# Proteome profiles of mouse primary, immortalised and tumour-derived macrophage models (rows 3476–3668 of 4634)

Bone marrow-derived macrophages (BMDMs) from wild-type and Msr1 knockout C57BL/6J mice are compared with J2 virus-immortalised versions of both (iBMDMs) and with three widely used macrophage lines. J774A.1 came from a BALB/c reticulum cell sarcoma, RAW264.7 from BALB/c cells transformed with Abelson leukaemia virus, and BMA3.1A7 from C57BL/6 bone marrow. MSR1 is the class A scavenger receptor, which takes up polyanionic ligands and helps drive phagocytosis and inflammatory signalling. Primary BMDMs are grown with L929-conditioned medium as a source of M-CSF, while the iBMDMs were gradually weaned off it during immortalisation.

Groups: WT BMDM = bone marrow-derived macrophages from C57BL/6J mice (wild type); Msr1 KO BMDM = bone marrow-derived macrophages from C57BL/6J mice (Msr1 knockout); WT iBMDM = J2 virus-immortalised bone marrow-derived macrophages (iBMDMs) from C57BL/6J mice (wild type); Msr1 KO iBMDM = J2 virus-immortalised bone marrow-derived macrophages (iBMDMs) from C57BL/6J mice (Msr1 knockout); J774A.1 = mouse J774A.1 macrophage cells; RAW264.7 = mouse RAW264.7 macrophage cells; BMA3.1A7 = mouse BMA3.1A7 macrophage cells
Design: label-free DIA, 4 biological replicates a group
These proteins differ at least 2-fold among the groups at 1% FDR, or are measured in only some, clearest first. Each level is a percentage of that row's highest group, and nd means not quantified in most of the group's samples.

| Gene | Name | WT BMDM | Msr1 KO BMDM | WT iBMDM | Msr1 KO iBMDM | J774A.1 | RAW264.7 | BMA3.1A7 |
| --- | --- | --- | --- | --- | --- | --- | --- | --- |
| Fam136a | Protein FAM136A | 44 | 32 | 100 | 49 | 48 | 34 | 77 |
| Nmi | N-myc-interactor | 69 | 43 | 26 | nd | 95 | 100 | 40 |
| Q8VCE4 | Uncharacterized protein C9orf40 homolog | nd | nd | 50 | 30 | 52 | 26 | 100 |
| Thoc1 | THO complex subunit 1 | 44 | 44 | 71 | 89 | 100 | 64 | 89 |
| Ndufaf7 | Protein arginine methyltransferase NDUFAF7, mitochondrial | 46 | 33 | 92 | 100 | 39 | 44 | 75 |
| Pgm2 | Phosphopentomutase | 100 | 95 | 84 | 63 | 46 | 84 | 52 |
| Nelfe | Negative elongation factor E | 47 | 53 | 53 | 37 | 51 | 59 | 100 |
| Eloc | Elongin-C | 100 | 97 | 77 | 49 | 57 | 55 | 88 |
| Wwp2 | NEDD4-like E3 ubiquitin-protein ligase WWP2 | 100 | 86 | 37 | 53 | 58 | 38 | 48 |
| Kif5c/Kif5a/Kif5b | Kinesin heavy chain isoform 5C | 100 | 93 | 47 | 56 | 51 | 77 | 61 |
| Adss2 | Adenylosuccinate synthetase isozyme 2 | 49 | 59 | 46 | 63 | 82 | 100 | 85 |
| Ssh3 | Protein phosphatase Slingshot homolog 3 | 100 | 98 | 51 | nd | 29 | 54 | 30 |
| Bdh1 | D-beta-hydroxybutyrate dehydrogenase, mitochondrial | 25 | nd | 100 | nd | nd | 66 | 81 |
| Iars2 | Isoleucine--tRNA ligase, mitochondrial | 43 | 43 | 91 | 99 | 100 | 67 | 63 |
| Stim2 | Stromal interaction molecule 2 | 100 | 66 | 17 | 46 | 38 | 56 | 20 |
| Otulinl | Inactive ubiquitin thioesterase OTULINL | 100 | 94 | 41 | 57 | 53 | 57 | nd |
| Snrnp27 | U4/U6.U5 small nuclear ribonucleoprotein 27 kDa protein | 37 | 45 | 100 | 87 | 69 | 89 | 46 |
| Cenpe | Centromere-associated protein E | nd | nd | 34 | 71 | 100 | 30 | 46 |
| Xylt1 | Xylosyltransferase 1 | 31 | nd | nd | 17 | 100 | nd | nd |
| Secisbp2l | Selenocysteine insertion sequence-binding protein 2-like | 84 | 100 | 40 | 20 | 81 | 45 | nd |
| Stambpl1 | AMSH-like protease | 34 | nd | 66 | 66 | 37 | 61 | 100 |
| Irak3 | Interleukin-1 receptor-associated kinase 3 | 96 | 89 | nd | nd | 33 | 54 | 100 |
| Btf3 | Transcription factor BTF3 | 47 | 51 | 81 | 100 | 81 | 71 | 97 |
| Vta1 | Vacuolar protein sorting-associated protein VTA1 homolog | 73 | 100 | 67 | 65 | 32 | 91 | 54 |
| Cdin1 | CDAN1-interacting nuclease 1 | nd | nd | 100 | 17 | nd | nd | nd |
| Xpnpep3 | Xaa-Pro aminopeptidase 3 | 33 | 53 | 100 | 83 | 91 | 79 | 60 |
| Arhgef40 | Rho guanine nucleotide exchange factor 40 | 100 | 74 | nd | nd | 21 | 20 | nd |
| Gpt2 | Alanine aminotransferase 2 | nd | nd | 45 | 33 | 25 | 100 | 34 |
| Ndufb4 | NADH dehydrogenase [ubiquinone] 1 beta subcomplex subunit 4 | 64 | 44 | 100 | 64 | 72 | 78 | 34 |
| Slbp | Histone RNA hairpin-binding protein | nd | 41 | 22 | 30 | 47 | 48 | 100 |
| Plekhm2 | Pleckstrin homology domain-containing family M member 2 | 100 | 63 | 48 | 27 | nd | 23 | nd |
| Hvcn1 | Voltage-gated hydrogen channel 1 | 75 | 100 | 26 | 58 | nd | nd | nd |
| Hnrnpll | Heterogeneous nuclear ribonucleoprotein L-like | 54 | 42 | 93 | 95 | 100 | 71 | 70 |
| Stag1 | Cohesin subunit SA-1 | 65 | 63 | 41 | 51 | 100 | 44 | 79 |
| Usp3 | Ubiquitin carboxyl-terminal hydrolase 3 | nd | nd | 66 | 46 | 27 | 58 | 100 |
| Orc3 | Origin recognition complex subunit 3 | nd | nd | 54 | 100 | 64 | 81 | 36 |
| Fancd2 | Fanconi anemia group D2 protein homolog | nd | nd | 24 | 36 | 100 | 26 | nd |
| Hadh | Hydroxyacyl-coenzyme A dehydrogenase, mitochondrial | 96 | 100 | 50 | 62 | 76 | 46 | 49 |
| Brat1 | Integrator complex assembly factor BRAT1 | 68 | 83 | 100 | 76 | 24 | 87 | 92 |
| C2cd5 | C2 domain-containing protein 5 | 76 | nd | 57 | 32 | 40 | 100 | 58 |
| Oxsr1 | Serine/threonine-protein kinase OSR1 | 80 | 79 | 77 | 76 | 44 | 84 | 100 |
| Nusap1 | Nucleolar and spindle-associated protein 1 | 45 | 33 | 66 | 42 | 100 | 26 | 52 |
| Lrrc75a | Leucine-rich repeat-containing protein 75A | nd | nd | 43 | 30 | nd | 100 | 23 |
| Ywhaz | 14-3-3 protein zeta/delta | 100 | 82 | 58 | 42 | 53 | 63 | 68 |
| Nsrp1 | Nuclear speckle splicing regulatory protein 1 | 48 | 39 | 88 | 66 | 66 | 91 | 100 |
| Slc30a1 | Proton-coupled zinc antiporter SLC30A1 | 75 | 35 | 19 | 43 | 100 | 29 | 38 |
| Prorp | Mitochondrial ribonuclease P catalytic subunit | nd | nd | 87 | 100 | 55 | 60 | 47 |
| Cwc15 | Spliceosome-associated protein CWC15 homolog | 45 | 43 | 74 | 71 | 94 | 67 | 100 |
| Ogt | UDP-N-acetylglucosamine--peptide N-acetylglucosaminyltransferase 110 kDa subunit | 47 | 50 | 59 | 100 | 77 | 72 | 75 |
| Sarnp | SAP domain-containing ribonucleoprotein | 49 | 51 | 62 | 40 | 52 | 58 | 100 |
| Cetn3 | Centrin-3 | 71 | 76 | 55 | 51 | 33 | 64 | 100 |
| Ppwd1 | Peptidylprolyl isomerase domain and WD repeat-containing protein 1 | 40 | 51 | 67 | 73 | 100 | 98 | 68 |
| Hmgn5 | High mobility group nucleosome-binding domain-containing protein 5 | 33 | 49 | 73 | 48 | 100 | 40 | 76 |
| Idh2 | Isocitrate dehydrogenase [NADP], mitochondrial | 45 | 42 | 94 | 100 | 77 | 65 | 68 |
| Apbb2 | Amyloid beta precursor protein binding family B member 2 | nd | 91 | 25 | 47 | nd | 100 | 22 |
| Ids | Iduronate 2-sulfatase | 100 | 67 | nd | nd | nd | 25 | nd |
| Elovl1 | Very long chain fatty acid elongase 1 | 100 | 52 | 17 | 52 | 18 | nd | 16 |
| Arl11 | ADP-ribosylation factor-like protein 11 | 91 | 100 | 60 | 57 | 15 | 46 | 30 |
| Lta4h | Leukotriene A-4 hydrolase | 89 | 100 | 75 | 71 | 40 | 74 | 63 |
| Ndufb5 | NADH dehydrogenase [ubiquinone] 1 beta subcomplex subunit 5, mitochondrial | 100 | 67 | 83 | 56 | 72 | 63 | 39 |
| Hspe1 | 10 kDa heat shock protein, mitochondrial | 46 | 45 | 69 | 61 | 62 | 52 | 100 |
| Ddx3x | ATP-dependent RNA helicase DDX3X | 51 | 43 | 73 | 100 | 66 | 78 | 44 |
| Larp4b | La-related protein 4B | 77 | 87 | 78 | 77 | 42 | 75 | 100 |
| Get4 | Golgi to ER traffic protein 4 homolog | 23 | nd | 79 | 100 | 52 | 75 | 87 |
| Bnip3 | BCL2/adenovirus E1B 19 kDa protein-interacting protein 3 | nd | nd | 20 | nd | nd | 100 | 43 |
| Ddx10 | Probable ATP-dependent RNA helicase DDX10 | nd | nd | 63 | 100 | 82 | 52 | 98 |
| Ascc1 | Activating signal cointegrator 1 complex subunit 1 | 81 | 100 | 72 | 66 | 33 | 87 | 56 |
| Dst | Dystonin | 84 | 94 | 44 | 82 | 100 | 37 | 34 |
| Mettl2 | tRNA N(3)-cytidine methyltransferase METTL2 | nd | 53 | 59 | 26 | 25 | 55 | 100 |
| Rnft1 | E3 ubiquitin-protein ligase RNFT1 | nd | nd | 14 | 53 | 100 | nd | nd |
| Efr3a | Protein EFR3 homolog A | 100 | 94 | 28 | 43 | 54 | 73 | 34 |
| Dhrs7 | Dehydrogenase/reductase SDR family member 7 | 100 | 84 | 53 | 55 | 74 | 76 | 34 |
| Parvb | Beta-parvin | 87 | 100 | 33 | 86 | 62 | 89 | nd |
| Rhbdd1 | Rhomboid-related protein 4 | 22 | 27 | 44 | 45 | 100 | 75 | nd |
| Grm1 | Metabotropic glutamate receptor 1 | nd | nd | 48 | 53 | 100 | 20 | nd |
| Lias | Lipoyl synthase, mitochondrial | nd | 30 | 61 | 100 | 43 | 70 | 41 |
| Pcyox1l | Prenylcysteine oxidase 1-like | 43 | 38 | 36 | 68 | 71 | 53 | 100 |
| Hmgcr | 3-hydroxy-3-methylglutaryl-coenzyme A reductase | 86 | 95 | 28 | 79 | 100 | nd | nd |
| Fbln1 | Fibulin-1 | 94 | 100 | 26 | 23 | 55 | 60 | nd |
| Eif4e2 | Eukaryotic translation initiation factor 4E type 2 | 34 | 29 | 82 | 100 | 79 | 69 | 84 |
| Prdx2 | Peroxiredoxin-2 | 71 | 61 | 87 | 62 | 48 | 100 | 50 |
| Ei24 | Etoposide-induced protein 2.4 | nd | nd | 32 | 50 | 100 | 44 | 35 |
| Nt5dc3 | 5'-nucleotidase domain-containing protein 3 | 28 | 35 | 58 | 100 | 31 | 42 | 27 |
| Cggbp1 | CGG triplet repeat-binding protein 1 | 75 | 76 | 46 | 39 | 47 | 63 | 100 |
| Xrcc5 | X-ray repair cross-complementing protein 5 | nd | nd | 100 | 25 | 63 | 53 | 37 |
| Rnf123 | E3 ubiquitin-protein ligase RNF123 | 82 | 100 | 43 | 46 | nd | 75 | 22 |
| Ppp1r8 | Nuclear inhibitor of protein phosphatase 1 | 46 | 47 | 100 | 99 | 92 | 85 | 92 |
| Ube2q1 | Ubiquitin-conjugating enzyme E2 Q1 | 44 | 48 | 87 | 50 | 64 | 92 | 100 |
| Dnttip1 | Deoxynucleotidyltransferase terminal-interacting protein 1 | 55 | 28 | 33 | 48 | 100 | 69 | 90 |
| Paxbp1 | PAX3- and PAX7-binding protein 1 | 45 | 45 | 88 | 100 | 69 | 42 | 77 |
| Faim | Fas apoptotic inhibitory molecule 1 | 83 | 100 | 46 | 50 | 38 | 53 | 61 |
| Iws1 | Protein IWS1 homolog | 44 | 43 | 63 | 72 | 59 | 67 | 100 |
| Fkbp8 | Peptidyl-prolyl cis-trans isomerase FKBP8 | 81 | 88 | 44 | 60 | 100 | 45 | 73 |
| Tada1 | Transcriptional adapter 1 | nd | nd | 84 | 34 | 27 | 19 | 100 |
| Pnp | Purine nucleoside phosphorylase | 97 | 100 | 41 | 42 | 37 | 35 | 42 |
| Foxk1 | Forkhead box protein K1 | 42 | 47 | 87 | 69 | 41 | 83 | 100 |
| Ube2f | NEDD8-conjugating enzyme UBE2F | 48 | 21 | 48 | 51 | 50 | 100 | 76 |
| Actr10 | Actin-related protein 10 | 62 | 55 | 74 | 81 | 49 | 100 | 30 |
| Bltp2 | Bridge-like lipid transfer protein family member 2 | nd | nd | 21 | 38 | 100 | 49 | nd |
| Actr3b | Actin-related protein 3B | nd | nd | 100 | 60 | nd | 31 | nd |
| Ado | 2-aminoethanethiol dioxygenase | 100 | 100 | 69 | 49 | 62 | 90 | 50 |
| Trip4 | Activating signal cointegrator 1 | 74 | 78 | 84 | 74 | 30 | 100 | 32 |
| Hagh | Hydroxyacylglutathione hydrolase, mitochondrial | 64 | 62 | 55 | 46 | 67 | 100 | 43 |
| Lysmd1 | LysM and putative peptidoglycan-binding domain-containing protein 1 | nd | nd | 100 | 20 | nd | 77 | 76 |
| Sae1 | SUMO-activating enzyme subunit 1 | 48 | 45 | 67 | 68 | 64 | 63 | 100 |
| Npepps | Puromycin-sensitive aminopeptidase | 68 | 68 | 100 | 82 | 44 | 84 | 66 |
| Vps33a | Vacuolar protein sorting-associated protein 33A | 96 | 100 | 79 | 67 | 46 | 52 | 50 |
| Ppp2r5e | Serine/threonine-protein phosphatase 2A 56 kDa regulatory subunit epsilon isoform | 93 | 100 | 42 | 41 | 42 | 62 | 46 |
| Trappc12 | Trafficking protein particle complex subunit 12 | 87 | 100 | 72 | 83 | 42 | 64 | 46 |
| Rap1a/Rap1b | Ras-related protein Rap-1A | 83 | 96 | 53 | 46 | 100 | 63 | 45 |
| Fbxo4 | F-box only protein 4 | 61 | nd | 55 | 19 | 40 | 100 | nd |
| Safb2 | Scaffold attachment factor B2 | 48 | 46 | 58 | 71 | 100 | 59 | 71 |
| Txndc9 | Thioredoxin domain-containing protein 9 | 48 | 59 | 47 | 97 | 100 | 35 | 80 |
| Plpbp | Pyridoxal phosphate homeostasis protein | 100 | 95 | 78 | 86 | 49 | 64 | 64 |
| Hdac4 | Histone deacetylase 4 | 41 | 59 | 29 | 47 | 41 | 23 | 100 |
| Isca2 | Iron-sulfur cluster assembly 2 homolog, mitochondrial | 58 | nd | 100 | 30 | nd | 32 | 78 |
| Ncaph | Condensin complex subunit 2 | 35 | 49 | 100 | 61 | 83 | 74 | 69 |
| Ugdh | UDP-glucose 6-dehydrogenase | 87 | 100 | 81 | 97 | 53 | 86 | 32 |
| Cryzl1 | Quinone oxidoreductase-like protein 1 | 35 | 34 | 31 | 37 | 36 | 100 | 80 |
| Cdca8 | Borealin | 35 | 19 | 35 | 63 | 100 | 28 | 41 |
| Kif2c | Kinesin-like protein KIF2C | 29 | 32 | 90 | 88 | 86 | 39 | 100 |
| Ola1 | Obg-like ATPase 1 | 37 | 47 | 100 | 78 | 60 | 66 | 54 |
| Sco1 | Protein SCO1 homolog, mitochondrial | 47 | 41 | 85 | 100 | 60 | 53 | 70 |
| Rabggta | Geranylgeranyl transferase type-2 subunit alpha | 40 | 39 | 74 | 100 | 34 | 74 | 34 |
| Cd72 | B-cell differentiation antigen CD72 | 74 | 30 | nd | nd | 69 | 100 | 36 |
| Arpc1b | Actin-related protein 2/3 complex subunit 1B | 94 | 100 | 56 | 73 | 99 | 46 | 60 |
| Lrrc8a | Volume-regulated anion channel subunit LRRC8A | 100 | 63 | 18 | 46 | 57 | 73 | 26 |
| Akap8l | A-kinase anchor protein 8-like | 35 | 46 | 49 | 34 | 100 | 37 | 47 |
| Elmod2 | ELMO domain-containing protein 2 | 96 | 100 | 31 | 31 | 29 | 48 | nd |
| Dync1li1 | Cytoplasmic dynein 1 light intermediate chain 1 | 86 | 83 | 76 | 69 | 46 | 76 | 100 |
| Akap8 | A-kinase anchor protein 8 | 44 | 50 | 73 | 78 | 100 | 48 | 92 |
| Atp2c1 | Calcium-transporting ATPase type 2C member 1 | 65 | 45 | 24 | 69 | 92 | 100 | nd |
| Dhx58 | ATP-dependent RNA helicase DHX58 | 93 | 34 | 21 | nd | 26 | 100 | nd |
| Ltn1 | E3 ubiquitin-protein ligase listerin | 38 | 56 | 70 | 100 | 43 | 73 | 91 |
| Nsun6 | tRNA (cytosine(72)-C(5))-methyltransferase NSUN6 | 88 | 100 | 62 | 61 | nd | 99 | 21 |
| Nfx1 | Transcriptional repressor NF-X1 | nd | nd | 100 | 83 | 32 | 93 | 61 |
| Brd3 | Bromodomain-containing protein 3 | 42 | 39 | 63 | 68 | 100 | 76 | 81 |
| Echs1 | Enoyl-CoA hydratase, mitochondrial | 97 | 100 | 83 | 63 | 54 | 45 | 41 |
| Hhex | Hematopoietically-expressed homeobox protein Hhex | nd | nd | 18 | nd | nd | nd | 100 |
| Ywhae | 14-3-3 protein epsilon | 100 | 98 | 56 | 47 | 55 | 68 | 85 |
| Emc1 | ER membrane protein complex subunit 1 | 66 | 61 | 58 | 69 | 100 | 49 | 51 |
| Rwdd4 | RWD domain-containing protein 4 | 59 | 56 | 76 | 52 | 32 | 55 | 100 |
| Actr5 | Actin-related protein 5 | 36 | 48 | 44 | 33 | 34 | 26 | 100 |
| Nsmce3 | Non-structural maintenance of chromosomes element 3 homolog | nd | 29 | 36 | 33 | 54 | 39 | 100 |
| Dnpep | Aspartyl aminopeptidase | 56 | 54 | 75 | 44 | 82 | 100 | 60 |
| Armt1 | Damage-control phosphatase ARMT1 | 60 | nd | 75 | 64 | 23 | 100 | nd |
| Gk | Glycerol kinase | 42 | 45 | 46 | 58 | 75 | 53 | 100 |
| Aacs | Acetoacetyl-CoA synthetase | 77 | 61 | 64 | 57 | 38 | 45 | 100 |
| Txn | Thioredoxin | 100 | 88 | 78 | 37 | 51 | 64 | 64 |
| Znf318 | Zinc finger protein 318 | nd | 54 | 33 | 29 | 50 | 27 | 100 |
| Pcmtd2 | Protein-L-isoaspartate O-methyltransferase domain-containing protein 2 | nd | nd | 68 | 22 | nd | 100 | nd |
| Faf1 | FAS-associated factor 1 | 54 | 42 | 56 | 64 | 41 | 100 | 51 |
| Rnf181 | E3 ubiquitin-protein ligase RNF181 | 71 | 60 | 56 | 23 | 33 | 26 | 100 |
| Wiz | Protein Wiz | 39 | 30 | 95 | 79 | 95 | 81 | 100 |
| Ppp3cb | Serine/threonine-protein phosphatase 2B catalytic subunit beta isoform | 45 | 42 | 56 | 48 | 31 | 100 | 33 |
| Pgm3 | Phosphoacetylglucosamine mutase | 86 | 79 | 83 | 63 | 43 | 100 | 53 |
| Tceanc2 | Transcription elongation factor A N-terminal and central domain-containing protein 2 | 100 | nd | 35 | 30 | nd | 22 | 24 |
| Mapre2 | Microtubule-associated protein RP/EB family member 2 | 100 | 86 | 69 | 80 | 37 | 43 | 70 |
| Cnot11 | CCR4-NOT transcription complex subunit 11 | 25 | 27 | 60 | 55 | 32 | 62 | 100 |
| Eif2b2 | Translation initiation factor eIF2B subunit beta | 43 | 49 | 95 | 90 | 65 | 100 | 77 |
| Aldoa | Fructose-bisphosphate aldolase A | 67 | 70 | 70 | 48 | 55 | 100 | 59 |
| Mycbp2 | E3 ubiquitin-protein ligase MYCBP2 | 77 | 100 | 61 | 61 | 41 | 90 | 86 |
| Golph3l | Golgi phosphoprotein 3-like | 47 | 48 | 95 | 42 | 35 | 100 | 41 |
| Anapc7 | Anaphase-promoting complex subunit 7 | 29 | 37 | 73 | 100 | 52 | 54 | 99 |
| Nlrp10 | NACHT, LRR and PYD domains-containing protein 10 | 100 | 93 | 48 | 40 | nd | 28 | 18 |
| Flrt2 | Leucine-rich repeat transmembrane protein FLRT2 | nd | nd | 100 | 27 | nd | nd | nd |
| Pik3c2a | Phosphatidylinositol 4-phosphate 3-kinase C2 domain-containing subunit alpha | 69 | nd | 24 | 40 | 100 | 57 | 40 |
| Ppp2r1b | Serine/threonine-protein phosphatase 2A 65 kDa regulatory subunit A beta isoform | 41 | 43 | 78 | 82 | 100 | 86 | 75 |
| Gstk1 | Glutathione S-transferase kappa 1 | 45 | 39 | nd | nd | 100 | nd | nd |
| Kdm4b | Lysine-specific demethylase 4B | nd | nd | 47 | 26 | 36 | 100 | nd |
| Ube2j1 | Ubiquitin-conjugating enzyme E2 J1 | 81 | 64 | 16 | 53 | 100 | 71 | 72 |
| Rida | 2-iminobutanoate/2-iminopropanoate deaminase | 47 | 45 | 100 | 71 | 37 | 38 | 57 |
| Ints5 | Integrator complex subunit 5 | 33 | 51 | 75 | 100 | 98 | 98 | 79 |
| Ero1b | ERO1-like protein beta | 84 | 85 | 45 | 38 | 99 | 95 | 100 |
| Tmco1 | Calcium load-activated calcium channel | 58 | 67 | 57 | 42 | 100 | 46 | 67 |
| Got1 | Aspartate aminotransferase, cytoplasmic | 46 | 48 | 100 | 82 | 55 | 91 | 84 |
| Pik3r4 | Phosphoinositide 3-kinase regulatory subunit 4 | 100 | 90 | 58 | 54 | 46 | 45 | 67 |
| Snrnp70 | U1 small nuclear ribonucleoprotein 70 kDa | 57 | 50 | 80 | 71 | 80 | 80 | 100 |
| Tm9sf4 | Transmembrane 9 superfamily member 4 | 48 | 52 | 78 | 65 | 100 | 61 | 49 |
| Exoc6 | Exocyst complex component 6 | 100 | 100 | 31 | 39 | nd | 38 | 68 |
| Metap1 | Methionine aminopeptidase 1 | 41 | 41 | 64 | 74 | 100 | 74 | 60 |
| Atg2b | Autophagy-related protein 2 homolog B | nd | nd | 56 | 100 | 26 | 64 | 56 |
| Psme2 | Proteasome activator complex subunit 2 | 100 | 87 | 70 | 42 | 46 | 86 | 75 |
| Tmx2 | Thioredoxin-related transmembrane protein 2 | 63 | 49 | 100 | 60 | 72 | 48 | 42 |
| Nap1l4 | Nucleosome assembly protein 1-like 4 | 86 | 88 | 53 | 46 | 51 | 81 | 100 |
| Clybl | Citramalyl-CoA lyase, mitochondrial | 40 | 40 | 100 | 56 | 68 | 53 | 71 |
| Ubxn6 | UBX domain-containing protein 6 | 97 | 100 | 51 | 32 | 31 | 50 | 58 |
| Dnaja2 | DnaJ homolog subfamily A member 2 | 55 | 47 | 71 | 81 | 88 | 74 | 100 |
| Cars1 | Cysteine--tRNA ligase, cytoplasmic | 54 | 61 | 72 | 47 | 54 | 100 | 82 |
| Rrp36 | Ribosomal RNA processing protein 36 homolog | nd | nd | 25 | 23 | 35 | nd | 100 |
| Arl3 | ADP-ribosylation factor-like protein 3 | 79 | 74 | 67 | 48 | 45 | 68 | 100 |
| Ccar2 | Cell cycle and apoptosis regulator protein 2 | 53 | 55 | 70 | 74 | 47 | 100 | 69 |
| Tom1l1 | TOM1-like protein 1 | nd | nd | 26 | nd | nd | 100 | nd |